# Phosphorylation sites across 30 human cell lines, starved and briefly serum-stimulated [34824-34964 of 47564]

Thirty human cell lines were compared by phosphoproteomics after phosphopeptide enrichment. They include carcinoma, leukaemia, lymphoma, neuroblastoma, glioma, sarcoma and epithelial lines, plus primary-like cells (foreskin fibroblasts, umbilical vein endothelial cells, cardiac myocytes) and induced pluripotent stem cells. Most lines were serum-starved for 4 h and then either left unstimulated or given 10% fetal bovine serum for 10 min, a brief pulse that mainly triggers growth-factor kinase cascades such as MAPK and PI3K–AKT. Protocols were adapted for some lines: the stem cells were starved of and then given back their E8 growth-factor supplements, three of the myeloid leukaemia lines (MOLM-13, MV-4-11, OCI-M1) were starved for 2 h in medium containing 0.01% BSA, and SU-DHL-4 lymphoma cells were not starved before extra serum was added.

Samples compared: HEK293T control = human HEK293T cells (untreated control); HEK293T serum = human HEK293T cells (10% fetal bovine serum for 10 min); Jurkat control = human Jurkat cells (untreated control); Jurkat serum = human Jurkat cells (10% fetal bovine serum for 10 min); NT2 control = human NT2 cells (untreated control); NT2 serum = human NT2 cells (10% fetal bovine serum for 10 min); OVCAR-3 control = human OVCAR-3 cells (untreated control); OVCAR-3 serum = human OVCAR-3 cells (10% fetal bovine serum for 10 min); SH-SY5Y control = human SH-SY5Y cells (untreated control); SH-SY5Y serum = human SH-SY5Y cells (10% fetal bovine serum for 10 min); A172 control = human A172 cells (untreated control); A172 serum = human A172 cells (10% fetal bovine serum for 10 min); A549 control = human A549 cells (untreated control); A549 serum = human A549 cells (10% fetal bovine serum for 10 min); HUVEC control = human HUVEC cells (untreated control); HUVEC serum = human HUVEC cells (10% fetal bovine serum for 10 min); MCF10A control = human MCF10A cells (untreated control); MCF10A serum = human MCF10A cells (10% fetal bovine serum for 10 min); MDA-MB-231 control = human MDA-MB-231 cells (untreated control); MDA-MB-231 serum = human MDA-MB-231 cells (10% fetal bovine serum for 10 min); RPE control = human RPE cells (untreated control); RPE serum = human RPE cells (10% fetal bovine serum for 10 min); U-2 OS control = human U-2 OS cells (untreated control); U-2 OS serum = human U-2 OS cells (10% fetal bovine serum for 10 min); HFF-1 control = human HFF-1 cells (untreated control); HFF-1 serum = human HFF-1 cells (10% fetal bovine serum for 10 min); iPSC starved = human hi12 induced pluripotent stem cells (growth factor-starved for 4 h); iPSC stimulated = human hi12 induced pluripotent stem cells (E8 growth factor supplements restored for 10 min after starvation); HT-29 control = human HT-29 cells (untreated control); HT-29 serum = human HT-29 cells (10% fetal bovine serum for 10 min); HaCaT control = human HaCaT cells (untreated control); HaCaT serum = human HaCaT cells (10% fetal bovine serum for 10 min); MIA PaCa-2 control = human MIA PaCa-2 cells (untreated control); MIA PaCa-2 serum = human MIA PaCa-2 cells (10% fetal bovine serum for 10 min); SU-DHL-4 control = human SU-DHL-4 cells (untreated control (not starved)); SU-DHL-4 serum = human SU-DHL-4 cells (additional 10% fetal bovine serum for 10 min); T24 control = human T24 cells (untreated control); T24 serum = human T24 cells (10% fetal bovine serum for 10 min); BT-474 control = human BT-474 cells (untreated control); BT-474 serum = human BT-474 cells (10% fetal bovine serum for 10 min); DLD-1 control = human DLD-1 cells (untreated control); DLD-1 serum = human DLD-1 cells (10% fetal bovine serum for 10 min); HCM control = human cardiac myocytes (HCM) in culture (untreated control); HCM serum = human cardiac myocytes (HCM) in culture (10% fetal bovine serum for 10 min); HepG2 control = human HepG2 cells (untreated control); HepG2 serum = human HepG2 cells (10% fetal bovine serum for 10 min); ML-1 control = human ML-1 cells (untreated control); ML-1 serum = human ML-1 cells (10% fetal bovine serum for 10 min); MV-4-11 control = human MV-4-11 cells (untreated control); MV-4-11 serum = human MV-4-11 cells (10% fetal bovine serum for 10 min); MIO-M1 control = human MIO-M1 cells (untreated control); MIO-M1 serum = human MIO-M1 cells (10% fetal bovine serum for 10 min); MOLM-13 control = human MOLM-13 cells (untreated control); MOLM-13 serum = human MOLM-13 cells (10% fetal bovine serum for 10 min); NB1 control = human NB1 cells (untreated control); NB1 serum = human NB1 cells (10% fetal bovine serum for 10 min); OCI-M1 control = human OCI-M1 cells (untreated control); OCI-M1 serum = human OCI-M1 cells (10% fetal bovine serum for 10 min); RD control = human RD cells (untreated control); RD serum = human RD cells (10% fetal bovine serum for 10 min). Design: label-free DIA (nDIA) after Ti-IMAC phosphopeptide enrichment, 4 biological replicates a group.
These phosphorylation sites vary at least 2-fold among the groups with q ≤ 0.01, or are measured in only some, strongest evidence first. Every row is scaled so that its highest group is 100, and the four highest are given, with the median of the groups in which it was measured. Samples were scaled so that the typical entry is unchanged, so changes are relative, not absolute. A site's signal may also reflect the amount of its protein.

| Gene name | Site | Accession | Description | Levels |
| --- | --- | --- | --- | --- |
| PKP4 | T93 | Q99569 | Plakophilin-4 | HT-29 control (100), HT-29 serum (48), HEK293T control (20), DLD-1 control (9), median of 6 (9) |
| OBI1 | T60 | Q5W0B1 | ORC ubiquitin ligase 1 | MOLM-13 control (100), MOLM-13 serum (39), MDA-MB-231 serum (32), T24 control (28), median of 12 (12) |
| CEP162 | S145 | Q5TB80 | Centrosomal protein of 162 kDa | SH-SY5Y control (100), SH-SY5Y serum (93), RPE serum (44), MDA-MB-231 serum (37), median of 10 (36) |
| ATP5PF | T56 | P18859 | ATP synthase peripheral stalk subunit F6, mitochondrial | iPSC starved (100), iPSC stimulated (80), SH-SY5Y control (14), MV-4-11 serum (13), median of 8 (11) |
| DNM2 | S764 | P50570 | Dynamin-2 | HFF-1 control (100), HUVEC serum (95), HUVEC control (91), RPE control (86), median of 60 (39) |
| GGCT | Y139 | O75223 | Gamma-glutamylcyclotransferase | MCF10A serum (100), MDA-MB-231 serum (63), MCF10A control (61), NB1 serum (53), median of 30 (14) |
| KIAA1671 | S52 | Q9BY89 | Uncharacterized protein KIAA1671 | HaCaT control (100), HEK293T control (86), HaCaT serum (63), BT-474 serum (49), median of 20 (31) |
| TMF1 | S928 | P82094 | TATA element modulatory factor | A172 control (100), Jurkat control (65), MV-4-11 serum (51), SU-DHL-4 serum (46), median of 26 (25) |
| PARP4 | T768 | Q9UKK3 | Protein mono-ADP-ribosyltransferase PARP4 | HaCaT serum (100), HUVEC control (78), A549 control (66), MIO-M1 control (59), median of 30 (26) |
| NAT10 | Y713 | Q9H0A0 | RNA cytidine acetyltransferase | Jurkat serum (100), MIA PaCa-2 serum (64), MIA PaCa-2 control (58), Jurkat control (48), median of 20 (26) |
| KEAP1 | S21 | Q14145 | Kelch-like ECH-associated protein 1 | MDA-MB-231 control (100), MDA-MB-231 serum (2) |
| CHMP4C | S21 | Q96CF2 | Charged multivesicular body protein 4c | HT-29 control (100), HT-29 serum (78), OVCAR-3 serum (46), OVCAR-3 control (35), median of 6 (35) |
| ACSL3 | S353 | O95573 | Fatty acid CoA ligase Acsl3 | HepG2 control (100), HepG2 serum (85), MCF10A control (23), HaCaT serum (11), median of 8 (7) |
| DGKD | S701 | Q16760 | Diacylglycerol kinase delta | ML-1 control (100), MIA PaCa-2 control (92), MIA PaCa-2 serum (89), ML-1 serum (51), median of 10 (32) |
| IRAG1 | S386 | Q9Y6F6 | Inositol 1,4,5-triphosphate receptor associated 1 | HFF-1 serum (100), HFF-1 control (87), HCM control (14), HCM serum (14) |
| S1PR4 | S346 | O95977 | Sphingosine 1-phosphate receptor 4 | MOLM-13 control (100), MOLM-13 serum (88), SU-DHL-4 control (9), SU-DHL-4 serum (1) |
| ANK2 | S2679 | Q01484 | Ankyrin-2 | NB1 control (100), NB1 serum (99), OVCAR-3 control (6), OVCAR-3 serum (2) |
| BLTP3B | T924 | A0JNW5 | Bridge-like lipid transfer protein family member 3B | MV-4-11 serum (100), MV-4-11 control (73), BT-474 serum (68), MOLM-13 serum (48), median of 10 (43) |
| HACD3 | T7 | Q9P035 | Very-long-chain (3R)-3-hydroxyacyl-CoA dehydratase 3 | HepG2 control (100), HepG2 serum (88), NB1 control (70), NB1 serum (56), median of 16 (22) |
| PRAG1 | S285 | Q86YV5 | Inactive tyrosine-protein kinase PRAG1 | SU-DHL-4 serum (100), SU-DHL-4 control (91), ML-1 control (78), HT-29 control (66), median of 12 (27) |
| TAF15 | S432 | Q92804 | TATA-binding protein-associated factor 2N | OVCAR-3 serum (100), OVCAR-3 control (95), SU-DHL-4 control (71), T24 control (60), median of 22 (23) |
| RUNX1T1 | S271 | Q06455 | Protein CBFA2T1 | iPSC stimulated (100), iPSC starved (80), SH-SY5Y control (11), SH-SY5Y serum (1) |
| ABCC3 | S884 | O15438 | ATP-binding cassette sub-family C member 3 | A549 control (100), A549 serum (85), MCF10A serum (49), MCF10A control (20), median of 6 (20) |
| HOXB4 | S130 | P17483 | Homeobox protein Hox-B4 | Jurkat control (100), Jurkat serum (92), OCI-M1 control (62), RD control (50), median of 10 (35) |
| PRUNE2 | S1025 | Q8WUY3 | Protein prune homolog 2 | iPSC stimulated (100), RPE serum (80), RPE control (6), iPSC starved (2) |
| ZFYVE16 | S305 | Q7Z3T8 | Zinc finger FYVE domain-containing protein 16 | RD serum (100), ML-1 control (91), ML-1 serum (88), RD control (84), median of 16 (41) |
| TTK | T12 | P33981 | Dual specificity protein kinase TTK | iPSC starved (100), RD serum (97), RD control (94), iPSC stimulated (78), median of 12 (39) |
| NUP93 | S430 | Q8N1F7 | Nuclear pore complex protein Nup93 | MOLM-13 control (100), OCI-M1 control (50), MV-4-11 control (46), SU-DHL-4 serum (41), median of 14 (23) |
| CTIF | S328 | O43310 | CBP80/20-dependent translation initiation factor | MIO-M1 serum (100), HCM control (69), MDA-MB-231 serum (22), HCM serum (10), median of 6 (10) |
| MLLT10 | S499 | P55197 | Protein AF-10 | OCI-M1 serum (100), MOLM-13 serum (58), OCI-M1 control (4), MOLM-13 control (1) |
| SENP5 | S176 | Q96HI0 | Sentrin-specific protease 5 | Jurkat control (100), Jurkat serum (90), DLD-1 control (58), HEK293T serum (53), median of 12 (40) |
| MEX3C | S145 | Q5U5Q3 | RNA-binding E3 ubiquitin-protein ligase MEX3C | iPSC stimulated (100), iPSC starved (74), RPE serum (27), RPE control (1) |
| HDLBP | S1252 | Q00341 | Vigilin | HUVEC serum (100), MCF10A serum (74), HCM serum (66), HUVEC control (62), median of 8 (40) |
| ARHGEF17 | S2011 | Q96PE2 | Rho guanine nucleotide exchange factor 17 | A172 serum (100), A172 control (86), RPE control (57), OVCAR-3 control (36), median of 18 (19) |
| NVL | T178 | O15381 | Nuclear valosin-containing protein-like | OCI-M1 serum (100), MOLM-13 serum (81), HEK293T serum (62), OCI-M1 control (57), median of 12 (34) |
| HNRNPH1 | T5 | P31943 | Heterogeneous nuclear ribonucleoprotein H | SU-DHL-4 control (100), SU-DHL-4 serum (90), MOLM-13 serum (68), MOLM-13 control (56), median of 12 (14) |
| PECAM1 | S661 | P16284 | Platelet endothelial cell adhesion molecule | HUVEC serum (100), HUVEC control (54), MOLM-13 serum (3), MOLM-13 control (2) |
| ACTN1 | T506 | P12814 | Alpha-actinin-1 | HFF-1 control (100), HFF-1 serum (3) |
| SYDE1 | S60 | Q6ZW31 | Rho GTPase-activating protein SYDE1 | RPE serum (100), A172 serum (94), HFF-1 control (85), MIO-M1 serum (78), median of 14 (57) |
| KRT18 | T195 | P05783 | Keratin, type I cytoskeletal 18 | A549 control (100), DLD-1 serum (61), A549 serum (42), DLD-1 control (26), median of 6 (26) |
| FKBP8 | S281 | Q14318 | Peptidyl-prolyl cis-trans isomerase FKBP8 | Jurkat control (100), Jurkat serum (72), NB1 control (14), NB1 serum (9), median of 6 (9) |
| TBC1D15 | T689 | Q8TC07 | TBC1 domain family member 15 | HCM control (100), HFF-1 serum (97), RD control (87), RD serum (85), median of 38 (51) |
| PSMD7 | Y138 | P51665 | 26S proteasome non-ATPase regulatory subunit 7 | MCF10A serum (100), MDA-MB-231 serum (75), NT2 serum (70), RD serum (42), median of 16 (14) |
| GLI1 | T1074 | P08151 | Zinc finger protein GLI1 | U-2 OS control (100), A549 serum (85), A549 control (83), iPSC starved (71), median of 12 (50) |
| XRCC6 | S237 | P12956 | X-ray repair cross-complementing protein 6 | U-2 OS serum (100), DLD-1 serum (98), MDA-MB-231 serum (90), SU-DHL-4 serum (85), median of 24 (35) |
| ARHGAP21 | S1378 | Q5T5U3 | Rho GTPase-activating protein 21 | MDA-MB-231 serum (100), MDA-MB-231 control (89), NB1 control (58), NB1 serum (46), median of 10 (21) |
| SVIL | T545 | O95425 | Supervillin | HCM serum (100), HFF-1 serum (16), HCM control (5), HFF-1 control (<1) |
| TTC28 | S32 | Q96AY4 | Tetratricopeptide repeat protein 28 | BT-474 control (100), BT-474 serum (25), MV-4-11 control (3), Jurkat serum (2), median of 6 (2) |
| TBC1D5 | S557 | Q92609 | TBC1 domain family member 5 | Jurkat control (100), Jurkat serum (57), OVCAR-3 serum (41), OVCAR-3 control (2) |
| ZC3H4 | S907 | Q9UPT8 | Zinc finger CCCH domain-containing protein 4 | HEK293T control (100), BT-474 control (91), BT-474 serum (87), HEK293T serum (81), median of 14 (47) |
| MYO5B | S1446 | Q9ULV0 | Unconventional myosin-Vb | OVCAR-3 control (100), OVCAR-3 serum (82), BT-474 control (29), BT-474 serum (25), median of 6 (25) |
| HSPH1 | T491 | Q92598 | Heat shock protein 105 kDa | DLD-1 serum (100), DLD-1 control (98), MIO-M1 serum (98), MIO-M1 control (96), median of 6 (96) |
| SYNDIG1 | S120 | Q9H7V2 | Synapse differentiation-inducing gene protein 1 | NB1 control (100), NB1 serum (84), U-2 OS control (5), U-2 OS serum (2) |
| FARP2 | Y407 | O94887 | FERM, ARHGEF and pleckstrin domain-containing protein 2 | NT2 serum (100), NT2 control (97), HCM serum (86), HCM control (61), median of 12 (25) |
| QTRT1 | S9 | Q9BXR0 | Queuine tRNA-ribosyltransferase catalytic subunit 1 | HT-29 serum (100), HT-29 control (68), HaCaT serum (46), HaCaT control (4) |
| TRPM7 | S1352 | Q96QT4 | Transient receptor potential cation channel subfamily M member 7 | NB1 control (100), SH-SY5Y control (96), HCM control (75), SH-SY5Y serum (68), median of 6 (68) |
| NEK1 | S285 | Q96PY6 | Serine/threonine-protein kinase Nek1 | HCM control (100), HCM serum (49), HEK293T control (37), ML-1 control (12), median of 6 (12) |
| DPYSL5 | S536 | Q9BPU6 | Dihydropyrimidinase-related protein 5 | NB1 serum (100), HEK293T control (30), NB1 control (7), HEK293T serum (1) |
| ANAPC1 | S333 | Q9H1A4 | Anaphase-promoting complex subunit 1 | Jurkat control (100), NT2 serum (86), Jurkat serum (83), NT2 control (59), median of 8 (31) |
| ARHGEF5 | Y641 | Q12774 | Rho guanine nucleotide exchange factor 5 | MCF10A control (100), MCF10A serum (94), OVCAR-3 control (60), OVCAR-3 serum (38), median of 6 (38) |
| HOXA5 | S147 | P20719 | Homeobox protein Hox-A5 | OVCAR-3 serum (100), OVCAR-3 control (73), HUVEC serum (59), HEK293T serum (42), median of 6 (42) |
| AVEN | S308 | Q9NQS1 | Cell death regulator Aven | A549 control (100), A549 serum (71), RPE serum (52), iPSC starved (8), median of 6 (8) |
| KIAA1671 | S56 | Q9BY89 | Uncharacterized protein KIAA1671 | HaCaT control (100), HEK293T control (86), HaCaT serum (63), BT-474 serum (49), median of 20 (31) |
| DVL1 | S380 | O14640 | Segment polarity protein dishevelled homolog DVL-1 | HT-29 serum (100), OVCAR-3 control (85), ML-1 control (75), HT-29 control (49), median of 12 (26) |
| NCK1 | Y268 | P16333 | SH2/SH3 adapter protein NCK1 | Jurkat serum (100), Jurkat control (95), MV-4-11 serum (76), A172 control (74), median of 18 (28) |
| PHB2 | S151 | Q99623 | Prohibitin-2 | NT2 control (100), SU-DHL-4 serum (84), HaCaT control (83), SU-DHL-4 control (82), median of 14 (43) |
| SRRM1 | S743 | Q8IYB3 | Serine/arginine repetitive matrix protein 1 | T24 serum (100), SH-SY5Y control (79), OVCAR-3 control (66), HaCaT serum (61), median of 10 (48) |
| SHROOM2 | T786 | Q13796 | Protein Shroom2 | BT-474 control (100), BT-474 serum (79), HUVEC serum (65), DLD-1 control (27), median of 10 (20) |
| PABPC4 | T321 | Q13310 | Polyadenylate-binding protein 4 | iPSC stimulated (100), U-2 OS serum (7), U-2 OS control (4), iPSC starved (<1) |
| PRR11 | S52 | Q96HE9 | Proline-rich protein 11 | BT-474 control (100), BT-474 serum (80), MDA-MB-231 serum (43), T24 control (30), median of 10 (20) |
| POM121C | S627 | A8CG34 | Nuclear envelope pore membrane protein POM 121C | MIA PaCa-2 serum (100), MV-4-11 control (76), MIA PaCa-2 control (74), MV-4-11 serum (70), median of 10 (41) |
| IRAK4 | T342 | Q9NWZ3 | Interleukin-1 receptor-associated kinase 4 | HFF-1 serum (100), HFF-1 control (77), HUVEC control (22), SU-DHL-4 control (16), median of 6 (16) |
| MAST1 | S51 | Q9Y2H9 | Microtubule-associated serine/threonine-protein kinase 1 | NB1 control (100), NB1 serum (5), SH-SY5Y serum (3), SH-SY5Y control (2) |
| ARHGEF11 | S1478 | O15085 | Rho guanine nucleotide exchange factor 11 | NB1 control (100), RD serum (87), RD control (42), NB1 serum (37), median of 22 (12) |
| SLC44A3 | T646 | Q8N4M1 | Choline transporter-like protein 3 | HT-29 serum (100), MCF10A serum (49), ML-1 control (26), ML-1 serum (25), median of 6 (25) |
| EPS8L3 | S17 | Q8TE67 | Epidermal growth factor receptor kinase substrate 8-like protein 3 | HT-29 control (100), HepG2 control (70), HepG2 serum (48), HT-29 serum (32), median of 6 (32) |
| AMPD2 | T63 | Q01433 | AMP deaminase 2 | HEK293T control (100), HEK293T serum (29), ML-1 control (24), OVCAR-3 control (4), median of 8 (4) |
| EPPK1 | T2644 | P58107 | Epiplakin | HT-29 serum (100), T24 control (81), HT-29 control (69), T24 serum (52), median of 6 (52) |
| STIM2 | S700 | Q9P246 | Stromal interaction molecule 2 | Jurkat control (100), OVCAR-3 serum (92), Jurkat serum (84), OVCAR-3 control (5) |
| PACSIN3 | T347 | Q9UKS6 | Protein kinase C and casein kinase substrate in neurons protein 3 | HUVEC control (100), U-2 OS control (42), OVCAR-3 serum (35), RPE serum (16), median of 28 (7) |
| CBARP | S322 | Q8N350 | Voltage-dependent calcium channel beta subunit-associated regulatory protein | NT2 control (100), SH-SY5Y control (99), T24 serum (66), OVCAR-3 control (26), median of 8 (22) |
| SCAF1 | S933 | Q9H7N4 | Splicing factor, arginine/serine-rich 19 | SU-DHL-4 control (100), T24 control (58), T24 serum (49), SU-DHL-4 serum (46), median of 16 (14) |
| SPIRE2 | Y704 | Q8WWL2 | Protein spire homolog 2 | A172 serum (100), T24 control (85), T24 serum (53), NT2 control (40), median of 18 (15) |
| CDK5RAP2 | S548 | Q96SN8 | CDK5 regulatory subunit-associated protein 2 | MV-4-11 serum (100), MV-4-11 control (1) |
| RRAGC | Y5 | Q9HB90 | Ras-related GTP-binding protein C | HFF-1 control (100), HCM serum (70), HCM control (63), HFF-1 serum (63), median of 12 (36) |
| SECISBP2 | S288 | Q96T21 | Selenocysteine insertion sequence-binding protein 2 | iPSC starved (100), iPSC stimulated (94), NT2 control (41), BT-474 control (41), median of 24 (21) |
| IRF8 | S232 | Q02556 | Interferon regulatory factor 8 | MV-4-11 serum (100), MV-4-11 control (90), SU-DHL-4 control (42), SU-DHL-4 serum (19), median of 6 (19) |
| ALOX15B | S33 | O15296 | Polyunsaturated fatty acid lipoxygenase ALOX15B | MCF10A control (100), MCF10A serum (97), BT-474 serum (11), BT-474 control (11) |
| SNX9 | S121 | Q9Y5X1 | Sorting nexin-9 | HCM control (100), HCM serum (<1) |
| EPRS1 | T1121 | P07814 | Bifunctional glutamate/proline--tRNA ligase | NB1 control (100), ML-1 control (66), NB1 serum (50), BT-474 control (40), median of 6 (40) |
| MIA2 | T1179 | Q96PC5 | Melanoma inhibitory activity protein 2 | NB1 serum (100), RD serum (50), NB1 control (49), HaCaT serum (43), median of 24 (22) |
| NPM2 | S99 | Q86SE8 | Nucleoplasmin-2 | HepG2 control (100), HepG2 serum (58), OCI-M1 control (5), OCI-M1 serum (3) |
| PJA1 | S202 | Q8NG27 | E3 ubiquitin-protein ligase Praja-1 | ML-1 control (100), ML-1 serum (<1) |
| GOLM1 | S204 | Q8NBJ4 | Golgi membrane protein 1 | HCM control (100), HCM serum (98), MCF10A control (74), RPE serum (49), median of 18 (21) |
| TMEM63A | T750 | O94886 | Mechanosensitive cation channel TMEM63A | HT-29 control (100), RD control (75), HT-29 serum (38), SU-DHL-4 serum (31), median of 12 (11) |
| RPL17 | S141 | P18621 | Large ribosomal subunit protein uL22 | HEK293T control (100), HEK293T serum (<1) |
| ZFHX3 | S3418 | Q15911 | Zinc finger homeobox protein 3 | SH-SY5Y control (100), SH-SY5Y serum (29), HaCaT control (12), T24 serum (9), median of 6 (9) |
| WNK1 | S185 | Q9H4A3 | Serine/threonine-protein kinase WNK1 | SU-DHL-4 control (100), SU-DHL-4 serum (94), SH-SY5Y control (37), Jurkat control (25), median of 14 (8) |
| KANSL1 | S368 | Q7Z3B3 | KAT8 regulatory NSL complex subunit 1 | MIO-M1 control (100), MIO-M1 serum (11), HUVEC control (10), A549 serum (2), median of 6 (2) |
| PDE4B | S317 | Q07343 | 3',5'-cyclic-AMP phosphodiesterase 4B | HFF-1 serum (100), MIO-M1 serum (82), HFF-1 control (69), A549 serum (64), median of 10 (34) |
| TJP1 | S1462 | Q07157 | Tight junction protein 1 | HEK293T control (100), HFF-1 control (98), HCM control (97), T24 control (49), median of 12 (23) |
| HOXD3 | S188 | P31249 | Homeobox protein Hox-D3 | T24 control (100), SH-SY5Y control (68), SH-SY5Y serum (65), T24 serum (21), median of 8 (14) |
| RPS11 | S110 | P62280 | Small ribosomal subunit protein uS17 | SU-DHL-4 control (100), MOLM-13 serum (84), MOLM-13 control (80), MV-4-11 serum (71), median of 10 (57) |
| JMJD1C | S379 | Q15652 | Probable JmjC domain-containing histone demethylation protein 2C | NT2 serum (100), NT2 control (86), OVCAR-3 control (61), iPSC starved (33), median of 20 (20) |
| HASPIN | T112 | Q8TF76 | Serine/threonine-protein kinase haspin | BT-474 control (100), MDA-MB-231 serum (87), BT-474 serum (73), MDA-MB-231 control (69), median of 12 (29) |
| SEPTIN5 | T29 | Q99719 | Septin-5 | NB1 control (100), MIO-M1 control (72), NB1 serum (41), MIO-M1 serum (30), median of 14 (13) |
| AHNAK2 | S2331 | Q8IVF2 | Protein AHNAK2 | HaCaT control (100), RPE control (91), A172 control (78), MIA PaCa-2 control (70), median of 10 (32) |
| BRAP | S571 | Q7Z569 | BRCA1-associated protein | HEK293T control (100), T24 control (99), MDA-MB-231 control (93), OVCAR-3 control (72), median of 22 (46) |
| GNL3 | S361 | Q9BVP2 | Guanine nucleotide-binding protein-like 3 | MOLM-13 serum (100), MOLM-13 control (73), HepG2 serum (7), HepG2 control (3) |
| AHNAK2 | S923 | Q8IVF2 | Protein AHNAK2 | MIO-M1 serum (100), ML-1 control (60), MDA-MB-231 control (48), ML-1 serum (33), median of 20 (12) |
| MYH16 | S842 | Q9H6N6 | Putative uncharacterized protein MYH16 | MIA PaCa-2 serum (100), MIA PaCa-2 control (47), MDA-MB-231 serum (12), U-2 OS control (6), median of 6 (6) |
| PIH1D1 | S12 | Q9NWS0 | PIH1 domain-containing protein 1 | ML-1 control (100), ML-1 serum (51), A549 control (28), NT2 serum (25), median of 16 (14) |
| NKD1 | S276 | Q969G9 | Protein naked cuticle homolog 1 | HepG2 serum (100), HepG2 control (82), NT2 serum (4), NT2 control (4) |
| SQSTM1 | S275 | Q13501 | Sequestosome-1 | T24 serum (100), T24 control (<1) |
| FAM149B1 | S161 | Q96BN6 | Primary cilium assembly protein FAM149B1 | RPE serum (100), RPE control (89), RD control (42), NB1 control (31), median of 8 (23) |
| LYN | S228 | P07948 | Tyrosine-protein kinase Lyn | MOLM-13 control (100), MOLM-13 serum (69), SU-DHL-4 control (62), OCI-M1 control (44), median of 10 (35) |
| CCSER2 | S134 | Q9H7U1 | Serine-rich coiled-coil domain-containing protein 2 | A172 control (100), A172 serum (93), HUVEC control (59), DLD-1 control (46), median of 12 (38) |
| FUT4 | S132 | P22083 | Alpha-(1,3)-fucosyltransferase 4 | OCI-M1 control (100), OCI-M1 serum (77), HT-29 serum (18), HT-29 control (1) |
| TFPT | S180 | P0C1Z6 | TCF3 fusion partner | OVCAR-3 control (100), OVCAR-3 serum (98), MV-4-11 serum (96), MV-4-11 control (90), median of 60 (67) |
| TXNRD3 | S8 | Q86VQ6 | Thioredoxin reductase 3 | MIA PaCa-2 control (100), MIA PaCa-2 serum (93), HEK293T control (83), T24 serum (81), median of 34 (31) |
| SIPA1L1 | S120 | O43166 | Signal-induced proliferation-associated 1-like protein 1 | DLD-1 control (100), DLD-1 serum (1) |
| RALGAPA2 | S486 | Q2PPJ7 | Ral GTPase-activating protein subunit alpha-2 | HT-29 control (100), OVCAR-3 serum (63), HT-29 serum (56), OVCAR-3 control (51), median of 14 (26) |
| NEO1 | Y1215 | Q92859 | Neogenin | HFF-1 control (100), HEK293T serum (57), A549 control (13), A549 serum (12), median of 20 (5) |
| BIRC6 | S581 | Q9NR09 | Dual E2 ubiquitin-conjugating enzyme/E3 ubiquitin-protein ligase BIRC6 | HCM serum (100), DLD-1 serum (82), MOLM-13 control (75), MOLM-13 serum (60), median of 22 (22) |
| MAP3K20 | Y516 | Q9NYL2 | Mitogen-activated protein kinase kinase kinase 20 | MV-4-11 control (100), RD control (53), RD serum (34), A549 control (14), median of 8 (8) |
| HIVEP2 | S1447 | P31629 | Transcription factor HIVEP2 | OCI-M1 control (100), MCF10A serum (41), RD control (37), OCI-M1 serum (21), median of 12 (7) |
| SVIL | T1230 | O95425 | Supervillin | MDA-MB-231 control (100), RPE control (46), NB1 control (17), HFF-1 control (12), median of 8 (9) |
| TOP2B | Y1238 | Q02880 | DNA topoisomerase 2-beta | Jurkat control (100), OCI-M1 control (69), SH-SY5Y control (60), OCI-M1 serum (59), median of 16 (21) |
| HAT1 | S361 | O14929 | Histone acetyltransferase type B catalytic subunit | SU-DHL-4 control (100), MOLM-13 serum (77), SU-DHL-4 serum (42), MOLM-13 control (39), median of 8 (16) |
| TFDP2 | T26 | Q14188 | Transcription factor Dp-2 | DLD-1 serum (100), U-2 OS serum (47), OCI-M1 control (37), OCI-M1 serum (35), median of 6 (35) |
| SOCS6 | Y358 | O14544 | Suppressor of cytokine signaling 6 | A549 control (100), MIA PaCa-2 control (71), A549 serum (51), RPE control (46), median of 14 (24) |
| FAM171A2 | S737 | A8MVW0 | Protein FAM171A2 | SH-SY5Y control (100), SH-SY5Y serum (55), NT2 serum (20), U-2 OS serum (12), median of 8 (4) |
| CYRIB | Y116 | Q9NUQ9 | CYFIP-related Rac1 interactor B | NB1 serum (100), NB1 control (57), MIO-M1 serum (53), HUVEC serum (39), median of 6 (39) |
| GATA5 | S313 | Q9BWX5 | Transcription factor GATA-5 | ML-1 control (100), ML-1 serum (98), OCI-M1 serum (86), OCI-M1 control (82), median of 6 (82) |
| PIK3C2B | S85 | O00750 | Phosphatidylinositol 4-phosphate 3-kinase C2 domain-containing subunit beta | MCF10A serum (100), HT-29 control (60), DLD-1 serum (56), HT-29 serum (55), median of 8 (40) |
| PDZD2 | S2398 | O15018 | PDZ domain-containing protein 2 | MCF10A control (100), NB1 serum (97), MCF10A serum (93), BT-474 control (83), median of 6 (83) |
| NCF1B | T46 | A6NI72 | Putative neutrophil cytosol factor 1B | SU-DHL-4 control (100), SU-DHL-4 serum (88), MOLM-13 serum (7), MOLM-13 control (6) |
| AFAP1L2 | T635 | Q8N4X5 | Actin filament-associated protein 1-like 2 | HaCaT control (100), ML-1 control (28), HaCaT serum (20), ML-1 serum (16), median of 8 (13) |
| KRT6A | T290 | P02538 | Keratin, type II cytoskeletal 6A | MCF10A control (100), MCF10A serum (98), HaCaT control (10), HaCaT serum (7) |
| EIF5A | S75 | P63241 | Eukaryotic translation initiation factor 5A-1 | MOLM-13 serum (100), Jurkat serum (54), SU-DHL-4 serum (43), Jurkat control (41), median of 16 (27) |
| GLI2 | S388 | P10070 | Zinc finger protein GLI2 | MIO-M1 control (100), RD control (100), U-2 OS control (78), HCM control (77), median of 14 (57) |